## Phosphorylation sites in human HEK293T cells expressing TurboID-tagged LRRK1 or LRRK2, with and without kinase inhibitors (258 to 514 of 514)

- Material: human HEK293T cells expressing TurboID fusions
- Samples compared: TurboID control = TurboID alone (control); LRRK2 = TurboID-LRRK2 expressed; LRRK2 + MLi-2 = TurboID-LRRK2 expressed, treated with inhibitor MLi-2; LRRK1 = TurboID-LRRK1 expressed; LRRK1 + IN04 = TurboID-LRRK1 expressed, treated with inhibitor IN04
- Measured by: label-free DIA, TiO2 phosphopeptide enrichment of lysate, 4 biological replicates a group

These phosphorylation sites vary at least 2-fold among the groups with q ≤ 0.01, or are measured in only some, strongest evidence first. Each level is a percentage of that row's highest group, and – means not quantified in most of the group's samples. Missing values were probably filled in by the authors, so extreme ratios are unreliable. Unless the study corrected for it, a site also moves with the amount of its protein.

| symbol | site | accession | TurboID control | LRRK2 | LRRK2 + MLi-2 | LRRK1 | LRRK1 + IN04 |
| --- | --- | --- | --- | --- | --- | --- | --- |
| LIN54 | S264 | LIN54_S264 | 8 | 85 | 15 | 4 | 100 |
| LARP1 | T647 | LARP1_T647 | 6 | 100 | 78 | 98 | 86 |
| SETD2 | S130 | SETD2_S130 | 3 | 8 | 35 | 100 | 50 |
| REPS1 | S482 | REPS1_S482 | 72 | 3 | 100 | 73 | 81 |
| DBF4 | S508 | DBF4_S508 | 13 | 9 | 3 | 98 | 100 |
| DSP | S2825 | DSP_S2825 | 12 | 84 | 5 | 6 | 100 |
| WAC | S538 | WAC_S538 | 7 | 95 | 14 | 70 | 100 |
| ZRANB2 | Y114 | ZRANB2_Y114 | 12 | 100 | 5 | 16 | 12 |
| TFAP4 | S123 | TFAP4_S123 | 10 | 100 | 17 | 7 | 8 |
| CARHSP1 | S30 | CARHSP1_S30 | 51 | 11 | 67 | 89 | 100 |
| MDN1 | S4013 | MDN1_S4013 | 89 | 3 | 100 | 51 | 89 |
| EIF4G1 | T318 | EIF4G1_T318 | 22 | 4 | 5 | 79 | 100 |
| WDR44 | S344 | WDR44_S344 | 55 | 3 | 100 | 26 | 64 |
| JMY | S723 | JMY_S723 | 48 | 3 | 79 | 13 | 100 |
| TBC1D9B | S432 | TBC1D9B_S432 | 100 | 3 | 9 | 5 | 4 |
| GBF1 | S1300 | GBF1_S1300 | 100 | 5 | 6 | 7 | 5 |
| TCEA1 | S97 | TCEA1_S97 | 97 | 100 | 7 | 97 | 52 |
| TP53 | T312 | TP53_T312 | 5 | 69 | 100 | 81 | 61 |
| CDC20 | T108 | CDC20_T108 | 23 | 30 | 4 | 100 | 21 |
| RRBP1 | S1277 | RRBP1_S1277 | 7 | 91 | 4 | 92 | 100 |
| DENND1A | S523 | DENND1A_S523 | 7 | 12 | 100 | 82 | 95 |
| AIFM1 | S268 | AIFM1_S268 | 82 | 5 | 36 | 63 | 100 |
| SIRT6 | S310 | SIRT6_S310 | 13 | 6 | 100 | 41 | 53 |
| WAPL | S226 | WAPL_S226 | 91 | 84 | 3 | 100 | 75 |
| GOLGB1 | T419 | GOLGB1_T419 | 84 | 85 | 100 | 88 | 10 |
| KRI1 | Y130 | KRI1_Y130 | 100 | 12 | 74 | 8 | 4 |
| MTMR3 | S613 | MTMR3_S613 | 10 | 18 | 3 | 100 | 71 |
| ERC1 | T156 | ERC1_T156 | 17 | 4 | 100 | 58 | 54 |
| TFDP2 | T26 | TFDP2_T26 | 5 | 100 | 9 | 61 | 15 |
| POU2F1 | T270 | POU2F1_T270 | 100 | 7 | 8 | 9 | 61 |
| TANC2 | S400 | TANC2_S400 | 7 | 94 | 34 | 100 | 8 |
| SNRPD2 | T12 | SNRPD2_T12 | 5 | 5 | 62 | 23 | 100 |
| GPI | T109 | GPI_T109 | 4 | 78 | 9 | 97 | 100 |
| CARHSP1 | T50 | CARHSP1_T50 | 100 | 8 | 6 | 12 | 18 |
| ADD1 | S436 | ADD1_S436 | 64 | 11 | 9 | 100 | 6 |
| PLCH1 | S1386 | PLCH1_S1386 | 82 | 100 | 4 | 10 | 81 |
| HSP90AA5P | S78 | HSP90AA5P_S78 | 55 | 4 | 48 | 53 | 100 |
| CHAF1A | S138 | CHAF1A_S138 | 100 | 53 | 6 | 37 | 14 |
| ACIN1 | S243 | ACIN1_S243 | 9 | 77 | 44 | 100 | 95 |
| ANKRD17 | S1940 | ANKRD17_S1940 | 54 | 5 | 100 | 44 | 67 |
| EML3 | T881 | EML3_T881 | 89 | 100 | 11 | 81 | 82 |
| SLC38A1 | S56 | SLC38A1_S56 | 8 | 67 | 7 | 100 | 93 |
| VAMP3 | S63 | VAMP3_S63 | 5 | 14 | 92 | 99 | 100 |
| ATF7IP | S852 | ATF7IP_S852 | 100 | 5 | 8 | 6 | 4 |
| CASP7 | S16 | CASP7_S16 | 91 | 100 | 6 | 69 | 6 |
| CHAF1A | S772 | CHAF1A_S772 | 5 | 91 | 100 | 89 | 64 |
| SLK | S189 | SLK_S189 | 61 | 68 | 4 | 77 | 100 |
| WIPF1 | T345 | WIPF1_T345 | 98 | 9 | 20 | 100 | 6 |
| WNK1 | S2002 | WNK1_S2002 | 23 | 4 | 31 | 16 | 100 |
| MAP7D1 | S70 | MAP7D1_S70 | 68 | 67 | 4 | 100 | 50 |
| AKAP2 | S393 | AKAP2_S393 | 7 | 75 | 100 | 89 | 15 |
| GYS1 | S645 | GYS1_S645 | 5 | 93 | 100 | 78 | 85 |
| CLTC | S1466 | CLTC_S1466 | 100 | 4 | 4 | 14 | 10 |
| ZMYND8 | S756 | ZMYND8_S756 | 4 | 89 | 88 | 74 | 100 |
| POLR1F | S304 | POLR1F_S304 | 51 | 52 | 10 | 60 | 100 |
| ATG9A | Y762 | ATG9A_Y762 | 48 | 100 | 64 | 5 | 67 |
| SND1 | Y421 | SND1_Y421 | 93 | 100 | 90 | 5 | 71 |
| PRRC2B | S1395 | PRRC2B_S1395 | 26 | 73 | 4 | 100 | 7 |
| PHF6 | S145 | PHF6_S145 | 7 | 5 | 100 | 53 | 73 |
| PPFIA3 | S508 | PPFIA3_S508 | 8 | 43 | 14 | 73 | 100 |
| GIT1 | S361 | GIT1_S361 | 7 | 100 | 5 | 10 | 6 |
| DDX20 | S268 | DDX20_S268 | 100 | 5 | 73 | 67 | 76 |
| ZNF574 | T154 | ZNF574_T154 | 5 | 56 | 73 | 5 | 100 |
| ZNF106 | S1502 | ZNF106_S1502 | 34 | 13 | 100 | 15 | 50 |
| PROSER2 | T288 | PROSER2_T288 | 100 | 10 | 9 | 78 | 55 |
| DNM1L | S607 | DNM1L_S607 | 12 | 10 | 100 | 4 | 67 |
| NIBAN2 | S646 | NIBAN2_S646 | 7 | 8 | 88 | 82 | 100 |
| ATXN2L | S563 | ATXN2L_S563 | 82 | 100 | 4 | 50 | 5 |
| CADM1 | S69 | CADM1_S69 | 22 | 91 | 62 | 5 | 100 |
| WASHC2A | S1075 | WASHC2A_S1075 | 77 | 5 | 100 | 48 | 33 |
| HSPH1 | S557 | HSPH1_S557 | 54 | 4 | 34 | 69 | 100 |
| GON4L | S346 | GON4L_S346 | 5 | 75 | 100 | 76 | 91 |
| GRAMD1A | S267 | GRAMD1A_S267 | 100 | 5 | 87 | 85 | 82 |
| FAM83B | S766 | FAM83B_S766 | 87 | 100 | 20 | 88 | 5 |
| PRRC2A | S2113 | PRRC2A_S2113 | 55 | 80 | 100 | 87 | 5 |
| HTT | S1880 | HTT_S1880 | 76 | 5 | 44 | 100 | 33 |
| ADGRL2 | Y1433 | ADGRL2_Y1433 | 100 | 12 | 20 | 9 | 18 |
| HNRNPL | S52 | HNRNPL_S52 | 6 | 16 | 17 | 100 | 19 |
| PCYOX1 | S376 | PCYOX1_S376 | 100 | 10 | 16 | 30 | 4 |
| CHAF1A | S143 | CHAF1A_S143 | 14 | 13 | 15 | 5 | 100 |
| RANBP1 | S32 | RANBP1_S32 | 66 | 100 | 94 | 5 | 17 |
| LUC7L2 | T17 | LUC7L2_T17 | 10 | 100 | 7 | 11 | 18 |
| CLPX | S534 | CLPX_S534 | 29 | 29 | 100 | 22 | 5 |
| PTBP3 | S161 | PTBP3_S161 | 20 | 5 | 100 | 6 | 7 |
| SCAPER | S86 | SCAPER_S86 | 7 | 100 | 10 | 9 | 9 |
| BLTP3B | S443 | BLTP3B_S443 | 52 | 30 | 66 | 6 | 100 |
| WIPF1 | S214 | WIPF1_S214 | 86 | 11 | 80 | 100 | 95 |
| BRIP1 | S1032 | BRIP1_S1032 | 5 | 27 | 9 | 100 | 5 |
| PCYT1A | T342 | PCYT1A_T342 | 9 | 11 | 5 | 100 | 14 |
| MKI67 | S1131 | MKI67_S1131 | 13 | 86 | 100 | 81 | 5 |
| CHAMP1 | S108 | CHAMP1_S108 | 12 | 5 | 100 | 8 | 15 |
| PEX19 | S40 | PEX19_S40 | 13 | 100 | 5 | 7 | 15 |
| VAMP3 | T62 | VAMP3_T62 | 100 | 5 | 20 | 7 | 15 |
| PPP1R11 | T13 | PPP1R11_T13 | 68 | 100 | 70 | 6 | 81 |
| EIF4G2 | T385 | EIF4G2_T385 | 100 | 6 | 16 | 62 | 6 |
| GART | T942 | GART_T942 | 89 | 7 | 36 | 56 | 100 |
| WDR3 | S241 | WDR3_S241 | 9 | 7 | 47 | 83 | 100 |
| ZNF335 | S1010 | ZNF335_S1010 | 53 | 91 | 100 | 8 | 91 |
| RPS2 | S264 | RPS2_S264 | 92 | 100 | 8 | 68 | 100 |
| POLR2M | S10 | POLR2M_S10 | 55 | 75 | 9 | 100 | 92 |
| HDGF | S133 | HDGF_S133 | 86 | 65 | 100 | 55 | 11 |
| MAP7D3 | S524 | MAP7D3_S524 | 100 | 60 | 56 | 6 | 96 |
| RERE | S600 | RERE_S600 | 63 | 5 | 81 | 97 | 100 |
| CAD | T475 | CAD_T475 | 50 | 43 | 100 | 5 | 45 |
| PRPF38B | S5 | PRPF38B_S5 | 100 | 9 | 6 | 76 | 84 |
| MRTFB | S834 | MRTFB_S834 | 6 | 12 | 9 | 16 | 100 |
| PLCH1 | S1307 | PLCH1_S1307 | 64 | 100 | 10 | 90 | 94 |
| PAPOLG | S599 | PAPOLG_S599 | 65 | 99 | 7 | 100 | 94 |
| PACS2 | T658 | PACS2_T658 | 100 | 6 | 49 | 69 | 6 |
| MYSM1 | S110 | MYSM1_S110 | 59 | 95 | 100 | 6 | 78 |
| QSER1 | S1056 | QSER1_S1056 | 89 | 8 | 12 | 100 | 13 |
| PRKD1 | S219 | PRKD1_S219 | 76 | 100 | 11 | 89 | 7 |
| PCF11 | T187 | PCF11_T187 | 100 | 16 | 45 | 94 | 8 |
| CEP55 | S428 | CEP55_S428 | 88 | 100 | 6 | 59 | 82 |
| CHD7 | S2956 | CHD7_S2956 | 100 | 40 | 37 | 72 | 6 |
| MYBBP1A | T1161 | MYBBP1A_T1161 | 6 | 100 | 13 | 8 | 17 |
| HSPBP1 | S173 | HSPBP1_S173 | 41 | 11 | 6 | 100 | 21 |
| TRIM24 | S808 | TRIM24_S808 | 100 | 81 | 7 | 82 | 16 |
| TCP11L1 | S56 | TCP11L1_S56 | 100 | 11 | 14 | 20 | 74 |
| RAB3IL1 | S168 | RAB3IL1_S168 | 79 | 87 | 28 | 100 | 10 |
| MLLT1 | T266 | MLLT1_T266 | 11 | 100 | 9 | 10 | 6 |
| ARID4A | S863 | ARID4A_S863 | 8 | 36 | 100 | 6 | 15 |
| GOT1 | S312 | GOT1_S312 | 14 | 100 | 99 | 99 | 15 |
| SRRM2 | S1034 | SRRM2_S1034 | 83 | 6 | 100 | 67 | 86 |
| SPRTN | S268 | SPRTN_S268 | 7 | 84 | 100 | 76 | 88 |
| SHROOM3 | S910 | SHROOM3_S910 | 100 | 7 | 67 | 20 | 10 |
| MTDH | S308 | MTDH_S308 | 92 | 9 | 100 | 84 | 99 |
| TWF1 | S143 | TWF1_S143 | 83 | 15 | 7 | 100 | 28 |
| WASHC2A | S288 | WASHC2A_S288 | 100 | 6 | 14 | 74 | 71 |
| SCRIB | S1279 | SCRIB_S1279 | 100 | 98 | 9 | 10 | 92 |
| MYBBP1A | S18 | MYBBP1A_S18 | 57 | 100 | 6 | 65 | 16 |
| EPB41L2 | T809 | EPB41L2_T809 | 100 | 57 | 61 | 24 | 7 |
| MIA3 | T1693 | MIA3_T1693 | 100 | 11 | 66 | 73 | 73 |
| UBR5 | S1551 | UBR5_S1551 | 100 | 9 | 7 | 100 | 6 |
| MDC1 | T1567 | MDC1_T1567 | 15 | 89 | 13 | 74 | 100 |
| GART | T939 | GART_T939 | 83 | 7 | 47 | 51 | 100 |
| TJP1 | S329 | TJP1_S329 | 31 | 100 | 18 | 22 | 8 |
| DAXX | T150 | DAXX_T150 | 100 | 11 | 16 | 7 | 12 |
| CAMK2G | S311 | CAMK2G_S311 | 100 | 79 | 8 | 67 | 78 |
| RETREG3 | S320 | RETREG3_S320 | 77 | 7 | 100 | 98 | 73 |
| ACIN1 | T420 | ACIN1_T420 | 22 | 17 | 36 | 9 | 100 |
| TCOF1 | S1410 | TCOF1_S1410 | 66 | 100 | 84 | 50 | 11 |
| NEDD1 | S516 | NEDD1_S516 | 29 | 13 | 100 | 83 | 87 |
| SRPRB | S247 | SRPRB_S247 | 100 | 13 | 86 | 7 | 53 |
| UQCRB | Y39 | UQCRB_Y39 | 9 | 100 | 11 | 96 | 25 |
| FNBP4 | S431 | FNBP4_S431 | 100 | 10 | 98 | 66 | 9 |
| PELP1 | S485 | PELP1_S485 | 20 | 100 | 7 | 11 | 95 |
| RAPH1 | T1153 | RAPH1_T1153 | 67 | 8 | 8 | 35 | 100 |
| AFF4 | S487 | AFF4_S487 | 8 | 19 | 9 | 100 | 100 |
| EPS15L1 | S800 | EPS15L1_S800 | 100 | 39 | 14 | 72 | 8 |
| ZNF106 | S1501 | ZNF106_S1501 | 28 | 10 | 100 | 13 | 34 |
| SMARCA4 | S613 | SMARCA4_S613 | 8 | 86 | 26 | 100 | 17 |
| PHACTR4 | S116 | PHACTR4_S116 | 7 | 15 | 100 | 64 | 7 |
| EEF1D | T147 | EEF1D_T147 | 11 | 100 | 66 | 67 | 88 |
| VDAC3 | S205 | VDAC3_S205 | 58 | 16 | 100 | 30 | 7 |
| PLCG1 | S525 | PLCG1_S525 | 8 | 8 | 9 | 100 | 66 |
| PLEKHA5 | S809 | PLEKHA5_S809 | 15 | 7 | 24 | 80 | 100 |
| HTT | S1179 | HTT_S1179 | 8 | 100 | 92 | 69 | 53 |
| ZNF703 | S97 | ZNF703_S97 | 65 | 10 | 71 | 84 | 100 |
| BAIAP2L1 | T494 | BAIAP2L1_T494 | 14 | 13 | 8 | 100 | 40 |
| TMF1 | T364 | TMF1_T364 | 90 | 18 | 100 | 94 | 70 |
| POLM | S12 | POLM_S12 | 9 | 8 | 83 | 100 | 83 |
| RB1 | S788 | RB1_S788 | 9 | 69 | 25 | 79 | 100 |
| PBX2 | S151 | PBX2_S151 | 19 | 12 | 98 | 49 | 100 |
| HMGN1 | T83 | HMGN1_T83 | 85 | 100 | 66 | 8 | 93 |
| PRRC2A | T1126 | PRRC2A_T1126 | 13 | 100 | 75 | 11 | 8 |
| HAUS6 | S908 | HAUS6_S908 | 11 | 76 | 11 | 59 | 100 |
| ZNF316 | T7 | ZNF316_T7 | 100 | 75 | 51 | 12 | 51 |
| TAF1C | T834 | TAF1C_T834 | 12 | 65 | 100 | 55 | 8 |
| CCAR2 | T35 | CCAR2_T35 | 20 | 100 | 9 | 21 | 14 |
| MAP3K6 | S1129 | MAP3K6_S1129 | 62 | 100 | 11 | 67 | 33 |
| GPKOW | S42 | GPKOW_S42 | 97 | 94 | 10 | 85 | 100 |
| LYN | S13 | LYN_S13 | 100 | 53 | 8 | 76 | 70 |
| MKI67 | S579 | MKI67_S579 | 21 | 9 | 100 | 66 | 62 |
| TBC1D10B | S704 | TBC1D10B_S704 | 34 | 100 | 9 | 77 | 31 |
| FOXK1 | T436 | FOXK1_T436 | 9 | 100 | 85 | 71 | 90 |
| CHD1L | S628 | CHD1L_S628 | 11 | 71 | 58 | 80 | 100 |
| CCAR2 | S124 | CCAR2_S124 | 100 | 9 | 50 | 15 | 22 |
| USP5 | S783 | USP5_S783 | 65 | 66 | 10 | 58 | 100 |
| PHF12 | T880 | PHF12_T880 | 100 | 79 | 25 | 69 | 13 |
| MAGED2 | S264 | MAGED2_S264 | 100 | 12 | 99 | 10 | 46 |
| NCOR2 | S2223 | NCOR2_S2223 | 13 | 17 | 85 | 55 | 100 |
| DBNL | T291 | DBNL_T291 | 10 | 57 | 20 | 84 | 100 |
| BATF3 | S31 | BATF3_S31 | 9 | 100 | 79 | 92 | 70 |
| PAK2 | S19 | PAK2_S19 | 75 | 20 | 15 | 100 | 96 |
| PHF12 | S662 | PHF12_S662 | 100 | 28 | 10 | 46 | 65 |
| TOR1AIP1 | T220 | TOR1AIP1_T220 | 100 | 77 | 80 | 88 | 10 |
| CHD8 | Y2516 | CHD8_Y2516 | 24 | 9 | 100 | 48 | 19 |
| PRDX6 | S186 | PRDX6_S186 | 99 | 73 | 15 | 100 | 11 |
| CCDC6 | Y372 | CCDC6_Y372 | 100 | 78 | 73 | 10 | 86 |
| SCRIB | S1439 | SCRIB_S1439 | 100 | 19 | 19 | 88 | 9 |
| KIAA1671 | S1154 | KIAA1671_S1154 | 100 | 77 | 12 | 40 | 23 |
| C1QBP | T165 | C1QBP_T165 | 19 | 34 | 9 | 100 | 22 |
| SUPT20H | T494 | SUPT20H_T494 | 17 | 73 | 100 | 90 | 72 |
| PPM1G | T222 | PPM1G_T222 | 100 | 53 | 57 | 9 | 49 |
| ZNF512B | T662 | ZNF512B_T662 | 85 | 9 | 21 | 100 | 9 |
| SF3A1 | S320 | SF3A1_S320 | 100 | 28 | 9 | 50 | 40 |
| APIP | S89 | APIP_S89 | 100 | 9 | 63 | 87 | 44 |
| AHNAK | S5841 | AHNAK_S5841 | 40 | 68 | 9 | 100 | 82 |
| HERC1 | T1429 | HERC1_T1429 | 100 | 9 | 19 | 23 | 66 |
| ZNF239 | S191 | ZNF239_S191 | 23 | 37 | 9 | 90 | 100 |
| NAV1 | S194 | NAV1_S194 | 9 | 100 | 11 | 90 | 69 |
| BCL9 | S104 | BCL9_S104 | 61 | 40 | 13 | 33 | 100 |
| PKN1 | S562 | PKN1_S562 | 9 | 58 | 63 | 75 | 100 |
| CBX8 | Y106 | CBX8_Y106 | 86 | 25 | 14 | 70 | 100 |
| KRI1 | S136 | KRI1_S136 | 100 | 75 | 10 | 51 | 83 |
| SRRM2 | S2694 | SRRM2_S2694 | 13 | 78 | 86 | 79 | 100 |
| GTSE1 | S167 | GTSE1_S167 | 76 | 62 | 100 | 54 | 10 |
| WDR62 | S1228 | WDR62_S1228 | 81 | 86 | 11 | 88 | 100 |
| COG1 | S7 | COG1_S7 | 65 | 100 | 11 | 24 | 25 |
| MIA3 | S1702 | MIA3_S1702 | 16 | 12 | 21 | 100 | 39 |
| RC3H1 | S772 | RC3H1_S772 | 60 | 18 | 11 | 100 | 94 |
| KIDINS220 | S1631 | KIDINS220_S1631 | 11 | 11 | 18 | 68 | 100 |
| WASHC2A | T287 | WASHC2A_T287 | 16 | 100 | 13 | 35 | 23 |
| ANXA2 | S12 | ANXA2_S12 | 100 | 83 | 95 | 92 | 16 |
| YAP1 | T361 | YAP1_T361 | 13 | 86 | 93 | 11 | 100 |
| IRS4 | S582 | IRS4_S582 | 14 | 11 | 100 | 11 | 16 |
| ZNF318 | S40 | ZNF318_S40 | 100 | 67 | 84 | 83 | 12 |
| RBM12 | S375 | RBM12_S375 | 19 | 100 | 20 | 11 | 71 |
| PSEN2 | S25 | PSEN2_S25 | 95 | 100 | 11 | 84 | 98 |
| TMPO | S168 | TMPO_S168 | 15 | 80 | 100 | 12 | 82 |
| BCLAF1 | T494 | BCLAF1_T494 | 15 | 13 | 51 | 100 | 11 |
| MKI67 | Y351 | MKI67_Y351 | 13 | 17 | 81 | 39 | 100 |
| SYMPK | S1173 | SYMPK_S1173 | 18 | 16 | 86 | 83 | 100 |
| SF3B1 | T328 | SF3B1_T328 | 57 | 72 | 100 | 46 | 13 |
| ZNF764 | S131 | ZNF764 | 83 | 15 | 100 | 91 | 87 |
| HUWE1 | S2917 | HUWE1_S2917 | 99 | 14 | 100 | 19 | 22 |
| U2AF2 | T124 | U2AF2_T124 | 71 | 29 | 27 | 14 | 100 |
| PLEKHG4 | S677 | PLEKHG4_S677 | 15 | 15 | 75 | 98 | 100 |
| KDM5C | S299 | KDM5C_S299 | 77 | 16 | 100 | 94 | 93 |
| ATP2B1 | S17 | ATP2B1_S17 | 66 | 22 | 77 | 100 | 16 |
| HECTD1 | S1362 | HECTD1_S1362 | 30 | 30 | 22 | 35 | 100 |
| CSNK1E | S390 | CSNK1E_S390 | 100 | 99 | 15 | 93 | 15 |
| SPAST | S268 | SPAST_S268 | 15 | 59 | 43 | 80 | 100 |
| PAXBP1 | S154 | PAXBP1_S154 | 17 | 100 | 97 | 55 | 39 |
| PROSER2 | S212 | PROSER2_S212 | 48 | 73 | 17 | 56 | 100 |
| WDR3 | S240 | WDR3_S240 | 16 | 16 | 17 | 90 | 100 |
| SPHK2 | S387 | SPHK2_S387 | 91 | 35 | 100 | 90 | 20 |
| HEATR6 | S643 | HEATR6_S643 | 76 | 100 | 74 | 94 | 26 |
| PRRC2C | S636 | PRRC2C_S636 | 96 | 100 | 16 | 75 | 60 |
| PCIF1 | S116 | PCIF1_S116 | 96 | 28 | 26 | 90 | 100 |
| BAZ2A | S1783 | BAZ2A_S1783 | 88 | 23 | 17 | 100 | 87 |
| AMER1 | S246 | AMER1_S246 | 100 | 24 | 20 | 44 | 92 |
| ATXN2L | T104 | ATXN2L_T104 | 100 | 33 | 18 | 90 | 24 |
| CAMSAP1 | S418 | CAMSAP1_S418 | 19 | 100 | 70 | 70 | 86 |
| EIF4B | T205 | EIF4B_T205 | 18 | 79 | 55 | 100 | 75 |
| DHX57 | S633 | DHX57_S633 | 64 | 60 | 100 | 32 | 21 |
| ACSS2 | S267 | ACSS2_S267 | 56 | 100 | 73 | 38 | 19 |
| DENR | T86 | DENR_T86 | 24 | 31 | 100 | 23 | 33 |
| AKT1S1 | S92 | AKT1S1_S92 | 100 | 27 | 80 | 67 | 50 |
| ARFGEF2 | S299 | ARFGEF2_S299 | 51 | 25 | 37 | 100 | 76 |
| EMSY | S1130 | EMSY_S1130 | 100 | 86 | 24 | 99 | 60 |
| CRAMP1 | S848 | CRAMP1_S848 | 26 | 100 | 73 | 89 | 84 |
| TMF1 | S344 | TMF1_S344 | 72 | 27 | 95 | 100 | 66 |
| AEBP2 | S24 | AEBP2_S24 | 39 | 55 | 100 | 53 | 49 |
| MDC1 | T1589 | MDC1_T1589 | 100 | 43 | 97 | 66 | 39 |
| PLEKHA5 | T857 | PLEKHA5_T857 | 100 | 61 | 44 | 55 | 60 |